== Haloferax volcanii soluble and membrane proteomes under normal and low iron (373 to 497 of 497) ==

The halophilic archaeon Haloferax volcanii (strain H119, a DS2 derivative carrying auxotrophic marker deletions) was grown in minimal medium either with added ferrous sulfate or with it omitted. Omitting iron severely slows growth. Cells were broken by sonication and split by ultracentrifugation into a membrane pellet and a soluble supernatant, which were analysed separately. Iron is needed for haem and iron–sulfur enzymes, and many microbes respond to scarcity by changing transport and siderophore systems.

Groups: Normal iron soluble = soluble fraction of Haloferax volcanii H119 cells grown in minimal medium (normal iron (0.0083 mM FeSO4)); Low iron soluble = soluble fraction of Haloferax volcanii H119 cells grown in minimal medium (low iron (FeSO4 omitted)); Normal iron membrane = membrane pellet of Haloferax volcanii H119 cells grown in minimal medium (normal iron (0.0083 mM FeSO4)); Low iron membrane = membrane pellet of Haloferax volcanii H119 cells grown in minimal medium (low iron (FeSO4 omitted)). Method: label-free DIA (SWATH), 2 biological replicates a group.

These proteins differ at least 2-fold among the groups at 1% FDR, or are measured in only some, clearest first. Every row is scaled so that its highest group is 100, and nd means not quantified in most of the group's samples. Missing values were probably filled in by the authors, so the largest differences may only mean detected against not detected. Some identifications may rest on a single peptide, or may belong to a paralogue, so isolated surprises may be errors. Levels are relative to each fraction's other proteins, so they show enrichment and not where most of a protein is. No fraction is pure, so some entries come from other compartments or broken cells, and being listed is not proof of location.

gene	name	Normal iron soluble	Low iron soluble	Normal iron membrane	Low iron membrane
thiQ	ABC-type transport system ATP-binding protein (probable substrate thiamine	14	21	94	100
rps17	30S ribosomal protein S17	20	15	100	43
HVO_1357	Putative transcriptional regulator HVO_1357	35	17	100	68
rps4e	30S ribosomal protein S4e	24	11	100	44
HVO_0941	DsbD-TM domain protein	14	19	87	100
HVO_1613	Dolichyl-phosphate hexose transferase HVO_1613	17	26	40	100
HVO_0958	Transporter	22	13	100	97
HVO_1697	FAD-dependent oxidoreductase (GlcD/DLD_GlcF/GlpC domain fusion protein)	42	14	100	64
HVO_B0074	DUF917 family protein	12	100	25	48
psd	probable archaetidylserine decarboxylase	14	21	100	84
HVO_0702	DUF2298 family protein	22	12	93	100
mpcT	transducer protein MpcT	16	15	100	63
atpE	A-type ATP synthase subunit E	17	20	100	50
cat2	transport protein (probable substrate cationic amino acids	13	17	100	90
rps3	30S ribosomal protein S3	20	16	100	51
aacC	aminoglycoside N3'-acetyltransferase	100	92	21	19
leuA1	2-isopropylmalate synthase / (R)-citramalate synthase	100	26	52	13
mdh	Malate dehydrogenase	100	54	56	19
HVO_B0075	DUF917 family protein	12	100	17	53
rpl22	50S ribosomal protein L22	23	14	100	48
HVO_1183	Uncharacterized protein	39	100	12	29
dppD9	ABC-type transport system ATP-binding protein (probable substrate dipeptide/oligopeptide	20	16	100	28
rpl6	50S ribosomal protein L6	29	16	100	57
HVO_1474	probable rhomboid family protease	24	17	100	84
HVO_0598	DUF8116 domain-containing protein	14	23	54	100
bcp3	peroxiredoxin	100	69	14	21
rpl14	50S ribosomal protein L14	28	17	100	54
HVO_0913	MATE efflux family protein	19	15	83	100
nuoH	NADH dehydrogenase-like complex subunit H	28	14	100	98
HVO_1828	small CPxCG-related zinc finger protein	26	100	13	64
cobS	adenosylcobinamide-GDP ribazoletransferase	19	18	100	70
aglG	Glucosyl-dolichyl phosphate glucuronosyltransferase	20	16	60	100
ribE	riboflavin synthase	100	39	43	18
rpl15	50S ribosomal protein L15	21	15	100	66
agl5	Low-salt glycan biosynthesis hexosyltransferase Agl5	44	17	100	48
HVO_2102	phosphotransferase system component IIA	100	88	19	38
ridA1	enamine/imine deaminase	100	43	33	16
rps8e	30S ribosomal protein S8e	26	20	100	43
aglI	Glycosyltransferase AglI	28	18	100	94
tsgD1	ABC-type transport system ATP-binding protein (probable substrate sugar	22	19	100	80
HVO_1998	DASS family transport protein	18	19	82	100
atpH	A-type ATP synthase subunit H	39	19	100	53
hyuA2	N-methylhydantoinase (ATP-hydrolyzing) A	19	100	22	69
HVO_2286	Lipoprotein	20	15	95	100
rps1e	30S ribosomal protein S1e	28	19	100	46
rps5	30S ribosomal protein S5	23	20	100	57
HVO_2889	DHH/RecJ family phosphoesterase	27	25	100	80
rpl24	50S ribosomal protein L24	27	17	100	47
HVO_1708	Uncharacterized protein	100	98	17	20
tef5A	translation elongation factor aEF-5A	100	61	31	18
HVO_1259	Chromosome partitioning protein	26	18	100	71
HVO_2852	AstE domain protein	18	92	100	63
rpl37e	50S ribosomal protein L37e	32	18	100	83
HVO_1476	DUF7961 domain-containing protein	19	100	26	95
HVO_2975	DUF8052 domain-containing protein	23	17	100	35
HVO_1886	Probable anion import ATP-binding protein HVO_1886	19	18	100	65
glnA	Glutamine synthetase	100	39	52	18
rpl23	50S ribosomal protein L23	33	19	100	61
HVO_0721	PHP domain protein	34	17	100	80
han	Hef-associated 3' exonuclease Han	28	26	100	82
HVO_0744	homolog to carboxylate-amine ligase	75	100	25	26
HVO_2796	Uncharacterized protein	24	33	92	100
HVO_0626	Uncharacterized protein	100	57	31	20
rpl19e	50S ribosomal protein L19e	31	18	100	64
HVO_1863	DUF7123 domain-containing protein	74	19	100	20
cyc1	cytochrome P450	18	85	56	100
ridA2	enamine/imine deaminase	55	100	20	24
nadA	quinolinate synthase A	35	20	100	52
HVO_0645	DUF192 family protein	20	44	62	100
malQ	4-alpha-glucanotransferase	28	100	19	30
pilA6	pilin PilA	27	20	100	58
rps12	30S ribosomal protein S12	27	20	100	42
dppF9	ABC-type transport system ATP-binding protein (probable substrate dipeptide/oligopeptide	21	22	100	36
HVO_0871	conserved hypothetical protein (nonfunctional)	28	26	100	77
HVO_0773	probable S-adenosylmethionine-dependent methyltransferase	41	23	84	100
tsgC11	ABC-type transport system permease protein (probable substrate sugar	86	21	94	100
HVO_B0375	Spo0M family protein	22	32	77	100
dppF12	ABC-type transport system ATP-binding protein (probable substrate dipeptide/oligopeptide	21	28	65	100
rps27e	30S ribosomal protein S27e	33	21	100	46
HVO_0650	DUF3194 family protein	68	21	79	100
HVO_2071	probable secreted glycoprotein	22	45	79	100
agl6	Low-salt glycan biosynthesis hexosyltransferase Agl6	32	22	82	100
HVO_1559	HTH/CBS domain protein	100	74	33	25
cetZ5	Tubulin-like protein CetZ5	35	24	100	73
cre1	creatininase domain protein	100	77	23	38
tfb6	transcription initiation factor TFB	60	27	100	27
pilC3	type IV pilus biogenesis complex membrane subunit	31	24	100	98
hisE	phosphoribosyl-ATP pyrophosphatase	69	100	26	23
HVO_2915	Uncharacterized protein	100	76	26	25
HVO_1968	DUF8056 domain-containing protein	26	25	89	100
glpR	HTH-type transcriptional regulator GlpR	100	64	44	25
HVO_C0069	GFO family oxidoreductase	23	74	65	100
HVO_1587	AMP-dependent synthetase/ligase domain-containing protein	83	100	25	25
HVO_1391	NUDIX family hydrolase	32	23	100	35
HVO_2498	DUF7975 domain-containing protein	100	67	29	27
HVO_1943	endoisopeptidase/DUF4129 domain protein	26	25	100	63
HVO_1209	HTH domain protein	100	56	28	24
HVO_0405	Probable cell surface fusion protein HVO_0405	100	92	28	25
HVO_2770	DUF2342 family protein	34	29	70	100
HVO_0357	ACT domain protein	100	73	31	27
argB	probable	100	69	47	26
metS	methionine--tRNA ligase	49	100	28	37
pfpI	protein deglycase PfpI	100	34	39	25
HVO_A0571	isochorismatase family protein	100	43	34	26
HVO_1949	Uncharacterized protein	93	100	40	27
ppc	phosphoenolpyruvate carboxylase	100	52	49	26
trm56	tRNA (cytidine(56)-2'-O)-methyltransferase)	100	59	43	29
dim2	probable ribosome biogenesis protein Dim2	93	31	100	44
HVO_0056	Uncharacterized protein	100	78	30	33
cetZ6	Tubulin-like protein CetZ6	51	29	100	75
gap1	glyceraldehyde-3-phosphate dehydrogenase (NAD(P))phosphorylating	100	55	54	30
HVO_B0077	DUF917 family protein	29	100	44	88
HVO_1799	Digeranylgeranylglycerophospholipid reductase	46	30	100	94
HVO_0939	Uncharacterized protein	100	88	33	29
HVO_2425	GNAT family acetyltransferase	100	57	66	32
HVO_2371	DUF7993 domain-containing protein	100	99	31	39
HVO_2347	DUF7124 domain-containing protein	69	100	31	35
HVO_1289	Uncharacterized protein HVO_1289	100	95	33	59
HVO_2340	amine oxidase domain protein	34	36	85	100
pmm2	phosphohexomutase (phosphoglucomutase / phosphomannomutase	100	86	44	38
HVO_0817	amine oxidase domain protein	38	35	72	100
tef2	translation elongation factor aEF-2	100	85	46	38
gatB	aspartyl/glutamyl-tRNA(Asn/Gln) amidotransferase subunit B	100	77	48	37
HVO_0390	PUA domain protein	100	75	51	35
tef1a1	translation elongation factor aEF-1 alpha / peptide chain release factor aRF-3	100	77	51	42